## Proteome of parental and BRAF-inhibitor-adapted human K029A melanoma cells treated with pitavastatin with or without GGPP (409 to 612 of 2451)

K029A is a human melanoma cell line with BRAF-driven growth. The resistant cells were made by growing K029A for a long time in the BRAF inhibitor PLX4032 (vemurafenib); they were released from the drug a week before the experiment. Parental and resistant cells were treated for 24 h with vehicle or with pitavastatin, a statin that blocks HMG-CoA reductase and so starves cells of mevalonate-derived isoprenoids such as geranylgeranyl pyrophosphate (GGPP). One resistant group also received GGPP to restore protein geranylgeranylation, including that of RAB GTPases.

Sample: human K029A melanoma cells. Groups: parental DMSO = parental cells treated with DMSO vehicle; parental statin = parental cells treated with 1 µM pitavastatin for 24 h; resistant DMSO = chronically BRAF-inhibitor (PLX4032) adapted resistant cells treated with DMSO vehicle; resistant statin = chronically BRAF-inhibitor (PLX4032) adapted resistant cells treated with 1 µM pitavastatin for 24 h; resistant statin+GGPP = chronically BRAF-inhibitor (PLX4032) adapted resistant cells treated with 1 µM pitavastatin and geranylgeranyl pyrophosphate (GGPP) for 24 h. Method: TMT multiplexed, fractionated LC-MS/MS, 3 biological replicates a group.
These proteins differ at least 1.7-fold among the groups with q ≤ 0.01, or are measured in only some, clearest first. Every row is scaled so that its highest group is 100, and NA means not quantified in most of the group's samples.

SLC19A2: parental DMSO = 100, parental statin = 98, resistant DMSO = 16, resistant statin = 15, resistant statin+GGPP = 19; HEBP1: parental DMSO = 100, parental statin = 97, resistant DMSO = 19, resistant statin = 20, resistant statin+GGPP = 19; CHMP1B: parental DMSO = 100, parental statin = 92, resistant DMSO = 20, resistant statin = 23, resistant statin+GGPP = 24; LAMB1: parental DMSO = 21, parental statin = 21, resistant DMSO = 79, resistant statin = 100, resistant statin+GGPP = 76; LCP1: parental DMSO = 100, parental statin = 98, resistant DMSO = 13, resistant statin = 14, resistant statin+GGPP = 16; OSBPL1A: parental DMSO = 100, parental statin = 95, resistant DMSO = 22, resistant statin = 21, resistant statin+GGPP = 22; ELAVL2: parental DMSO = 15, parental statin = 16, resistant DMSO = 93, resistant statin = 93, resistant statin+GGPP = 100; ABCC5: parental DMSO = 93, parental statin = 100, resistant DMSO = 21, resistant statin = 24, resistant statin+GGPP = 22; GFPT2: parental DMSO = 20, parental statin = 21, resistant DMSO = 83, resistant statin = 100, resistant statin+GGPP = 86; CD109: parental DMSO = 20, parental statin = 23, resistant DMSO = 58, resistant statin = 100, resistant statin+GGPP = 57; GLA: parental DMSO = 100, parental statin = 94, resistant DMSO = 22, resistant statin = 22, resistant statin+GGPP = 21; PNMA8A: parental DMSO = 8, parental statin = 6, resistant DMSO = 100, resistant statin = 79, resistant statin+GGPP = 89; TNFAIP3: parental DMSO = 92, parental statin = 100, resistant DMSO = 23, resistant statin = 26, resistant statin+GGPP = 20; HABP4: parental DMSO = 96, parental statin = 100, resistant DMSO = 22, resistant statin = 20, resistant statin+GGPP = 20; RMDN2: parental DMSO = 97, parental statin = 100, resistant DMSO = 20, resistant statin = 24, resistant statin+GGPP = 21; SYTL5: parental DMSO = 11, parental statin = 12, resistant DMSO = 82, resistant statin = 100, resistant statin+GGPP = 66; RETSAT: parental DMSO = 96, parental statin = 100, resistant DMSO = 21, resistant statin = 30, resistant statin+GGPP = 22; CD40: parental DMSO = 100, parental statin = 99, resistant DMSO = 15, resistant statin = 17, resistant statin+GGPP = 16; PREX1: parental DMSO = 21, parental statin = 22, resistant DMSO = 85, resistant statin = 100, resistant statin+GGPP = 91; ADAM19: parental DMSO = 13, parental statin = 12, resistant DMSO = 39, resistant statin = 100, resistant statin+GGPP = 28; GSPT2: parental DMSO = 22, parental statin = 22, resistant DMSO = 98, resistant statin = 100, resistant statin+GGPP = 97; TMEM51: parental DMSO = 89, parental statin = 100, resistant DMSO = 15, resistant statin = 18, resistant statin+GGPP = 15; NID1: parental DMSO = 10, parental statin = 12, resistant DMSO = 41, resistant statin = 100, resistant statin+GGPP = 34; PAPSS2: parental DMSO = 21, parental statin = 21, resistant DMSO = 62, resistant statin = 100, resistant statin+GGPP = 67; EHD2: parental DMSO = 19, parental statin = 17, resistant DMSO = 84, resistant statin = 100, resistant statin+GGPP = 86; UNC13D: parental DMSO = 15, parental statin = 18, resistant DMSO = 100, resistant statin = 81, resistant statin+GGPP = 98.
LYST: parental DMSO = 100, parental statin = 98, resistant DMSO = 13, resistant statin = 18, resistant statin+GGPP = 17; VLDLR: parental DMSO = 85, parental statin = 100, resistant DMSO = 14, resistant statin = 40, resistant statin+GGPP = 20; BLVRB: parental DMSO = 100, parental statin = 92, resistant DMSO = 23, resistant statin = 24, resistant statin+GGPP = 21; PLCB4: parental DMSO = 94, parental statin = 100, resistant DMSO = 22, resistant statin = 25, resistant statin+GGPP = 25; CEMIP2: parental DMSO = 21, parental statin = 23, resistant DMSO = 74, resistant statin = 100, resistant statin+GGPP = 64; GGH: parental DMSO = 100, parental statin = 93, resistant DMSO = 24, resistant statin = 27, resistant statin+GGPP = 22; AMOTL2: parental DMSO = 23, parental statin = 21, resistant DMSO = 100, resistant statin = 56, resistant statin+GGPP = 94; CDK14: parental DMSO = 15, parental statin = 14, resistant DMSO = 100, resistant statin = 74, resistant statin+GGPP = 93; PRKCA: parental DMSO = 20, parental statin = 23, resistant DMSO = 88, resistant statin = 100, resistant statin+GGPP = 94; SYNJ2: parental DMSO = 18, parental statin = 18, resistant DMSO = 79, resistant statin = 100, resistant statin+GGPP = 77; RETREG1: parental DMSO = 80, parental statin = 100, resistant DMSO = 17, resistant statin = 26, resistant statin+GGPP = 18; ITGA2: parental DMSO = 22, parental statin = 23, resistant DMSO = 88, resistant statin = 100, resistant statin+GGPP = 92; PITPNC1: parental DMSO = 23, parental statin = 22, resistant DMSO = 100, resistant statin = 96, resistant statin+GGPP = 85; ARHGAP4: parental DMSO = 17, parental statin = 14, resistant DMSO = 100, resistant statin = 90, resistant statin+GGPP = 97; CAPN5: parental DMSO = 21, parental statin = 22, resistant DMSO = 80, resistant statin = 100, resistant statin+GGPP = 65; GULP1: parental DMSO = 21, parental statin = 20, resistant DMSO = 100, resistant statin = 97, resistant statin+GGPP = 79; PALM2-AKAP2: parental DMSO = 18, parental statin = 18, resistant DMSO = 100, resistant statin = 89, resistant statin+GGPP = 84; DAP: parental DMSO = 24, parental statin = 22, resistant DMSO = 81, resistant statin = 100, resistant statin+GGPP = 92; GSTO1: parental DMSO = 100, parental statin = 88, resistant DMSO = 24, resistant statin = 24, resistant statin+GGPP = 22; FARP1: parental DMSO = 94, parental statin = 100, resistant DMSO = 20, resistant statin = 33, resistant statin+GGPP = 24; SS18L1: parental DMSO = 99, parental statin = 100, resistant DMSO = 14, resistant statin = 19, resistant statin+GGPP = 17; MLKL: parental DMSO = 21, parental statin = 21, resistant DMSO = 97, resistant statin = 79, resistant statin+GGPP = 100; BPHL: parental DMSO = 96, parental statin = 100, resistant DMSO = 22, resistant statin = 26, resistant statin+GGPP = 21; PIR: parental DMSO = 100, parental statin = 95, resistant DMSO = 24, resistant statin = 26, resistant statin+GGPP = 22; CISD1: parental DMSO = 99, parental statin = 100, resistant DMSO = 30, resistant statin = 22, resistant statin+GGPP = 27; PTGR1: parental DMSO = 100, parental statin = 91, resistant DMSO = 22, resistant statin = 24, resistant statin+GGPP = 22.
PDLIM4: parental DMSO = 23, parental statin = 22, resistant DMSO = 87, resistant statin = 100, resistant statin+GGPP = 70; GLI2: parental DMSO = 9, parental statin = 10, resistant DMSO = 98, resistant statin = 99, resistant statin+GGPP = 100; POR: parental DMSO = 97, parental statin = 100, resistant DMSO = 23, resistant statin = 26, resistant statin+GGPP = 24; GGA1: parental DMSO = 100, parental statin = 99, resistant DMSO = 19, resistant statin = 18, resistant statin+GGPP = 18; EPG5: parental DMSO = 100, parental statin = 94, resistant DMSO = 22, resistant statin = 25, resistant statin+GGPP = 25; SREBF2: parental DMSO = 91, parental statin = 100, resistant DMSO = 22, resistant statin = 22, resistant statin+GGPP = 26; ADD2: parental DMSO = 20, parental statin = 20, resistant DMSO = 81, resistant statin = 100, resistant statin+GGPP = 80; GAS2L3: parental DMSO = 100, parental statin = 97, resistant DMSO = 27, resistant statin = 22, resistant statin+GGPP = 29; SPARC: parental DMSO = 22, parental statin = 24, resistant DMSO = 17, resistant statin = 100, resistant statin+GGPP = 33; S100A13: parental DMSO = 23, parental statin = 23, resistant DMSO = 67, resistant statin = 100, resistant statin+GGPP = 90; NQO1: parental DMSO = 97, parental statin = 100, resistant DMSO = 22, resistant statin = 27, resistant statin+GGPP = 26; SLC67A1: parental DMSO = 91, parental statin = 100, resistant DMSO = 16, resistant statin = 21, resistant statin+GGPP = 18; HEXA: parental DMSO = 100, parental statin = 94, resistant DMSO = 23, resistant statin = 25, resistant statin+GGPP = 21; NOTCH2: parental DMSO = 23, parental statin = 23, resistant DMSO = 69, resistant statin = 100, resistant statin+GGPP = 75; CPNE2: parental DMSO = 97, parental statin = 100, resistant DMSO = 18, resistant statin = 24, resistant statin+GGPP = 20; PIK3CD: parental DMSO = 100, parental statin = 98, resistant DMSO = 22, resistant statin = 21, resistant statin+GGPP = 22; AHNAK: parental DMSO = 23, parental statin = 24, resistant DMSO = 84, resistant statin = 100, resistant statin+GGPP = 83; NT5C: parental DMSO = 21, parental statin = 18, resistant DMSO = 96, resistant statin = 100, resistant statin+GGPP = 86; MPP1: parental DMSO = 96, parental statin = 100, resistant DMSO = 22, resistant statin = 25, resistant statin+GGPP = 24; RPL22L1: parental DMSO = 18, parental statin = 17, resistant DMSO = 100, resistant statin = 76, resistant statin+GGPP = 94; ITGA5: parental DMSO = 22, parental statin = 27, resistant DMSO = 57, resistant statin = 100, resistant statin+GGPP = 57; CDC42EP2: parental DMSO = 20, parental statin = 20, resistant DMSO = 100, resistant statin = 60, resistant statin+GGPP = 99; LMF2: parental DMSO = 100, parental statin = 87, resistant DMSO = 21, resistant statin = 20, resistant statin+GGPP = 19; ACO2: parental DMSO = 96, parental statin = 100, resistant DMSO = 23, resistant statin = 28, resistant statin+GGPP = 25; MSRB2: parental DMSO = 100, parental statin = 94, resistant DMSO = 19, resistant statin = 20, resistant statin+GGPP = 17; GSTM2: parental DMSO = 100, parental statin = 89, resistant DMSO = 21, resistant statin = 19, resistant statin+GGPP = 19.
MGST3: parental DMSO = 100, parental statin = 98, resistant DMSO = 18, resistant statin = 23, resistant statin+GGPP = 19; DOCK9: parental DMSO = 100, parental statin = 97, resistant DMSO = 24, resistant statin = 25, resistant statin+GGPP = 25; IRF5: parental DMSO = 100, parental statin = 93, resistant DMSO = 19, resistant statin = 19, resistant statin+GGPP = 18; RGS10: parental DMSO = 100, parental statin = 94, resistant DMSO = 23, resistant statin = 23, resistant statin+GGPP = 24; PIP4P2: parental DMSO = 82, parental statin = 100, resistant DMSO = 12, resistant statin = 21, resistant statin+GGPP = 19; TEX2: parental DMSO = 90, parental statin = 100, resistant DMSO = 20, resistant statin = 23, resistant statin+GGPP = 23; TIMP2: parental DMSO = 93, parental statin = 100, resistant DMSO = 15, resistant statin = 71, resistant statin+GGPP = 23; LRATD2: parental DMSO = 23, parental statin = 26, resistant DMSO = 100, resistant statin = 88, resistant statin+GGPP = 93; DOCK10: parental DMSO = 100, parental statin = 99, resistant DMSO = 21, resistant statin = 22, resistant statin+GGPP = 24; UPP1: parental DMSO = 99, parental statin = 100, resistant DMSO = 22, resistant statin = 22, resistant statin+GGPP = 24; FOXC1: parental DMSO = 19, parental statin = 19, resistant DMSO = 100, resistant statin = 73, resistant statin+GGPP = 93; BCL2L13: parental DMSO = 100, parental statin = 99, resistant DMSO = 25, resistant statin = 28, resistant statin+GGPP = 24; SMCR8: parental DMSO = 20, parental statin = 21, resistant DMSO = 98, resistant statin = 100, resistant statin+GGPP = 94; NEXN: parental DMSO = 17, parental statin = 20, resistant DMSO = 100, resistant statin = 68, resistant statin+GGPP = 98; PKP3: parental DMSO = 15, parental statin = 15, resistant DMSO = 86, resistant statin = 100, resistant statin+GGPP = 88; HPS3: parental DMSO = 100, parental statin = 94, resistant DMSO = 21, resistant statin = 20, resistant statin+GGPP = 22; MVP: parental DMSO = 23, parental statin = 26, resistant DMSO = 66, resistant statin = 100, resistant statin+GGPP = 65; STXBP6: parental DMSO = 100, parental statin = 99, resistant DMSO = 35, resistant statin = 22, resistant statin+GGPP = 36; UAP1: parental DMSO = 24, parental statin = 24, resistant DMSO = 100, resistant statin = 77, resistant statin+GGPP = 94; OPTN: parental DMSO = 98, parental statin = 100, resistant DMSO = 24, resistant statin = 32, resistant statin+GGPP = 25; STIM1: parental DMSO = 99, parental statin = 100, resistant DMSO = 20, resistant statin = 26, resistant statin+GGPP = 23; CTH: parental DMSO = 100, parental statin = 95, resistant DMSO = 24, resistant statin = 31, resistant statin+GGPP = 27; VWA8: parental DMSO = 93, parental statin = 100, resistant DMSO = 24, resistant statin = 30, resistant statin+GGPP = 27; GSTT2B: parental DMSO = 100, parental statin = 97, resistant DMSO = 19, resistant statin = 18, resistant statin+GGPP = 16; SOAT1: parental DMSO = 100, parental statin = 97, resistant DMSO = 18, resistant statin = 19, resistant statin+GGPP = 20; ST6GALNAC3: parental DMSO = 94, parental statin = 100, resistant DMSO = 13, resistant statin = 14, resistant statin+GGPP = 14.
SEZ6L2: parental DMSO = 15, parental statin = 16, resistant DMSO = 41, resistant statin = 100, resistant statin+GGPP = 54; RUNX3: parental DMSO = 90, parental statin = 100, resistant DMSO = 23, resistant statin = 25, resistant statin+GGPP = 24; GJB1: parental DMSO = 94, parental statin = 100, resistant DMSO = 16, resistant statin = 20, resistant statin+GGPP = 13; APC: parental DMSO = 17, parental statin = 16, resistant DMSO = 100, resistant statin = 99, resistant statin+GGPP = 92; ATP7A: parental DMSO = 100, parental statin = 99, resistant DMSO = 24, resistant statin = 32, resistant statin+GGPP = 25; ATP6V0A1: parental DMSO = 98, parental statin = 100, resistant DMSO = 25, resistant statin = 31, resistant statin+GGPP = 27; SWAP70: parental DMSO = 100, parental statin = 98, resistant DMSO = 27, resistant statin = 25, resistant statin+GGPP = 26; TNS2: parental DMSO = 23, parental statin = 22, resistant DMSO = 100, resistant statin = 88, resistant statin+GGPP = 84; NF2: parental DMSO = 96, parental statin = 100, resistant DMSO = 26, resistant statin = 25, resistant statin+GGPP = 28; TMEM43: parental DMSO = 25, parental statin = 27, resistant DMSO = 84, resistant statin = 100, resistant statin+GGPP = 89; MME: parental DMSO = 100, parental statin = 98, resistant DMSO = 14, resistant statin = 17, resistant statin+GGPP = 16; GPAT4: parental DMSO = 98, parental statin = 100, resistant DMSO = 21, resistant statin = 24, resistant statin+GGPP = 22; LIMD1: parental DMSO = 100, parental statin = 97, resistant DMSO = 27, resistant statin = 24, resistant statin+GGPP = 28; RGS20: parental DMSO = 100, parental statin = 98, resistant DMSO = 17, resistant statin = 17, resistant statin+GGPP = 17; SDF2L1: parental DMSO = 98, parental statin = 100, resistant DMSO = 25, resistant statin = 29, resistant statin+GGPP = 29; MFGE8: parental DMSO = 92, parental statin = 100, resistant DMSO = 23, resistant statin = 60, resistant statin+GGPP = 28; NDN: parental DMSO = 100, parental statin = 98, resistant DMSO = 22, resistant statin = 21, resistant statin+GGPP = 23; CBLB: parental DMSO = 98, parental statin = 100, resistant DMSO = 23, resistant statin = 28, resistant statin+GGPP = 24; SMTN: parental DMSO = 27, parental statin = 25, resistant DMSO = 98, resistant statin = 53, resistant statin+GGPP = 100; PEBP1: parental DMSO = 100, parental statin = 91, resistant DMSO = 25, resistant statin = 27, resistant statin+GGPP = 26; SDC2: parental DMSO = 17, parental statin = 22, resistant DMSO = 21, resistant statin = 100, resistant statin+GGPP = 30; ANKRD50: parental DMSO = 26, parental statin = 26, resistant DMSO = 100, resistant statin = 81, resistant statin+GGPP = 96; VAT1: parental DMSO = 100, parental statin = 97, resistant DMSO = 26, resistant statin = 32, resistant statin+GGPP = 26; BRSK1: parental DMSO = 100, parental statin = 99, resistant DMSO = 22, resistant statin = 27, resistant statin+GGPP = 22; TTYH3: parental DMSO = 98, parental statin = 100, resistant DMSO = 18, resistant statin = 26, resistant statin+GGPP = 19; ZFYVE16: parental DMSO = 100, parental statin = 84, resistant DMSO = 29, resistant statin = 25, resistant statin+GGPP = 30.
TOLLIP: parental DMSO = 100, parental statin = 99, resistant DMSO = 26, resistant statin = 27, resistant statin+GGPP = 26; CDC42EP3: parental DMSO = 100, parental statin = 100, resistant DMSO = 29, resistant statin = 22, resistant statin+GGPP = 30; SLC12A7: parental DMSO = 13, parental statin = 19, resistant DMSO = 85, resistant statin = 100, resistant statin+GGPP = 83; PARVB: parental DMSO = 100, parental statin = 100, resistant DMSO = 30, resistant statin = 26, resistant statin+GGPP = 32; SYNE2: parental DMSO = 96, parental statin = 100, resistant DMSO = 26, resistant statin = 33, resistant statin+GGPP = 30; MARCKSL1: parental DMSO = 92, parental statin = 100, resistant DMSO = 25, resistant statin = 37, resistant statin+GGPP = 29; PLSCR1: parental DMSO = 100, parental statin = 97, resistant DMSO = 24, resistant statin = 25, resistant statin+GGPP = 23; MICB: parental DMSO = 100, parental statin = 100, resistant DMSO = 27, resistant statin = 24, resistant statin+GGPP = 27; DGLUCY: parental DMSO = 25, parental statin = 21, resistant DMSO = 79, resistant statin = 100, resistant statin+GGPP = 68; PDK3: parental DMSO = 100, parental statin = 98, resistant DMSO = 25, resistant statin = 29, resistant statin+GGPP = 25; SH3BGRL3: parental DMSO = 26, parental statin = 26, resistant DMSO = 92, resistant statin = 100, resistant statin+GGPP = 93; LRP10: parental DMSO = 22, parental statin = 29, resistant DMSO = 68, resistant statin = 100, resistant statin+GGPP = 69; LYAR: parental DMSO = 27, parental statin = 26, resistant DMSO = 94, resistant statin = 91, resistant statin+GGPP = 100; CDK2: parental DMSO = 100, parental statin = 93, resistant DMSO = 33, resistant statin = 26, resistant statin+GGPP = 31; EFNB2: parental DMSO = 18, parental statin = 22, resistant DMSO = 82, resistant statin = 100, resistant statin+GGPP = 72; SLCO4A1: parental DMSO = 26, parental statin = 26, resistant DMSO = 94, resistant statin = 100, resistant statin+GGPP = 95; DIAPH3: parental DMSO = 98, parental statin = 100, resistant DMSO = 33, resistant statin = 24, resistant statin+GGPP = 34; SRPRA: parental DMSO = 27, parental statin = 27, resistant DMSO = 93, resistant statin = 100, resistant statin+GGPP = 100; DPYSL2: parental DMSO = 26, parental statin = 27, resistant DMSO = 90, resistant statin = 100, resistant statin+GGPP = 89; MMP14: parental DMSO = 85, parental statin = 100, resistant DMSO = 26, resistant statin = 44, resistant statin+GGPP = 26; NUP210: parental DMSO = 100, parental statin = 98, resistant DMSO = 23, resistant statin = 25, resistant statin+GGPP = 24; SDF4: parental DMSO = 100, parental statin = 96, resistant DMSO = 25, resistant statin = 39, resistant statin+GGPP = 40; EFHD1: parental DMSO = 100, parental statin = 86, resistant DMSO = 17, resistant statin = 17, resistant statin+GGPP = 15; DNMBP: parental DMSO = 26, parental statin = 27, resistant DMSO = 100, resistant statin = 78, resistant statin+GGPP = 98; ZYX: parental DMSO = 29, parental statin = 26, resistant DMSO = 100, resistant statin = 80, resistant statin+GGPP = 96; WEE1: parental DMSO = 100, parental statin = 88, resistant DMSO = 32, resistant statin = 20, resistant statin+GGPP = 26.
PASK: parental DMSO = 100, parental statin = 99, resistant DMSO = 27, resistant statin = 22, resistant statin+GGPP = 29; EGLN1: parental DMSO = 100, parental statin = 98, resistant DMSO = 28, resistant statin = 29, resistant statin+GGPP = 27; CYBRD1: parental DMSO = 100, parental statin = 100, resistant DMSO = 26, resistant statin = 34, resistant statin+GGPP = 28; RETREG2: parental DMSO = 98, parental statin = 100, resistant DMSO = 26, resistant statin = 36, resistant statin+GGPP = 30; MX2: parental DMSO = 17, parental statin = 21, resistant DMSO = 100, resistant statin = 90, resistant statin+GGPP = 96; TBC1D7: parental DMSO = 97, parental statin = 100, resistant DMSO = 20, resistant statin = 20, resistant statin+GGPP = 19; ACSS1: parental DMSO = 97, parental statin = 100, resistant DMSO = 21, resistant statin = 27, resistant statin+GGPP = 23; IRAK1: parental DMSO = 24, parental statin = 21, resistant DMSO = 100, resistant statin = 83, resistant statin+GGPP = 100; RAP2B: parental DMSO = 100, parental statin = 80, resistant DMSO = 32, resistant statin = 21, resistant statin+GGPP = 30; CTSS: parental DMSO = 100, parental statin = 99, resistant DMSO = 21, resistant statin = 21, resistant statin+GGPP = 21; SEMA7A: parental DMSO = 20, parental statin = 19, resistant DMSO = 74, resistant statin = 100, resistant statin+GGPP = 65; GNAI1: parental DMSO = 100, parental statin = 98, resistant DMSO = 28, resistant statin = 21, resistant statin+GGPP = 28; TNKS1BP1: parental DMSO = 27, parental statin = 27, resistant DMSO = 86, resistant statin = 100, resistant statin+GGPP = 80; NDFIP1: parental DMSO = 21, parental statin = 30, resistant DMSO = 94, resistant statin = 100, resistant statin+GGPP = 91; ANKRD27: parental DMSO = 100, parental statin = 96, resistant DMSO = 29, resistant statin = 27, resistant statin+GGPP = 30; AHNAK2: parental DMSO = 21, parental statin = 20, resistant DMSO = 80, resistant statin = 100, resistant statin+GGPP = 74; DCPS: parental DMSO = 30, parental statin = 27, resistant DMSO = 100, resistant statin = 91, resistant statin+GGPP = 86; TNIP1: parental DMSO = 25, parental statin = 27, resistant DMSO = 96, resistant statin = 100, resistant statin+GGPP = 83; TGFBI: parental DMSO = 37, parental statin = 37, resistant DMSO = 31, resistant statin = 100, resistant statin+GGPP = 24; FOXO1: parental DMSO = 98, parental statin = 100, resistant DMSO = 24, resistant statin = 29, resistant statin+GGPP = 20; ANXA3: parental DMSO = 100, parental statin = 98, resistant DMSO = 29, resistant statin = 24, resistant statin+GGPP = 22; ITGA6: parental DMSO = 25, parental statin = 35, resistant DMSO = 57, resistant statin = 100, resistant statin+GGPP = 67; PNP: parental DMSO = 28, parental statin = 27, resistant DMSO = 100, resistant statin = 82, resistant statin+GGPP = 91; PDLIM3: parental DMSO = 97, parental statin = 100, resistant DMSO = 27, resistant statin = 27, resistant statin+GGPP = 24; SEMA3D: parental DMSO = 15, parental statin = 19, resistant DMSO = 38, resistant statin = 100, resistant statin+GGPP = 46; SEPTIN10: parental DMSO = 100, parental statin = 98, resistant DMSO = 28, resistant statin = 28, resistant statin+GGPP = 30.
DOCK5: parental DMSO = 28, parental statin = 28, resistant DMSO = 97, resistant statin = 100, resistant statin+GGPP = 100; DYNLT1: parental DMSO = 100, parental statin = 98, resistant DMSO = 33, resistant statin = 25, resistant statin+GGPP = 32; TALDO1: parental DMSO = 100, parental statin = 98, resistant DMSO = 30, resistant statin = 31, resistant statin+GGPP = 27; SLC20A1: parental DMSO = 26, parental statin = 28, resistant DMSO = 83, resistant statin = 100, resistant statin+GGPP = 87; SNX24: parental DMSO = 20, parental statin = 20, resistant DMSO = 100, resistant statin = 79, resistant statin+GGPP = 96; PLBD2: parental DMSO = 100, parental statin = 92, resistant DMSO = 29, resistant statin = 30, resistant statin+GGPP = 27; PPME1: parental DMSO = 28, parental statin = 27, resistant DMSO = 94, resistant statin = 76, resistant statin+GGPP = 100; HSDL1: parental DMSO = 100, parental statin = 92, resistant DMSO = 22, resistant statin = 29, resistant statin+GGPP = 26; PACSIN2: parental DMSO = 99, parental statin = 100, resistant DMSO = 29, resistant statin = 28, resistant statin+GGPP = 28; SYT11: parental DMSO = 13, parental statin = 18, resistant DMSO = 41, resistant statin = 100, resistant statin+GGPP = 49; EEF1AKMT1: parental DMSO = 23, parental statin = 24, resistant DMSO = 96, resistant statin = 87, resistant statin+GGPP = 100; PDPR: parental DMSO = 27, parental statin = 27, resistant DMSO = 82, resistant statin = 100, resistant statin+GGPP = 88; TOM1L2: parental DMSO = 25, parental statin = 25, resistant DMSO = 87, resistant statin = 100, resistant statin+GGPP = 82; FOXC2: parental DMSO = 19, parental statin = 18, resistant DMSO = 100, resistant statin = 64, resistant statin+GGPP = 91; SGK3: parental DMSO = 100, parental statin = 99, resistant DMSO = 22, resistant statin = 22, resistant statin+GGPP = 28; DDAH1: parental DMSO = 28, parental statin = 28, resistant DMSO = 100, resistant statin = 87, resistant statin+GGPP = 95; NOTCH1: parental DMSO = 27, parental statin = 29, resistant DMSO = 87, resistant statin = 100, resistant statin+GGPP = 81; RAB9A: parental DMSO = 93, parental statin = 100, resistant DMSO = 24, resistant statin = 28, resistant statin+GGPP = 24; PLPP6: parental DMSO = 24, parental statin = 28, resistant DMSO = 83, resistant statin = 100, resistant statin+GGPP = 76; HDAC4: parental DMSO = 98, parental statin = 100, resistant DMSO = 25, resistant statin = 37, resistant statin+GGPP = 27; HAGHL: parental DMSO = 100, parental statin = 93, resistant DMSO = 22, resistant statin = 23, resistant statin+GGPP = 21; ZBTB38: parental DMSO = 27, parental statin = 28, resistant DMSO = 77, resistant statin = 100, resistant statin+GGPP = 73.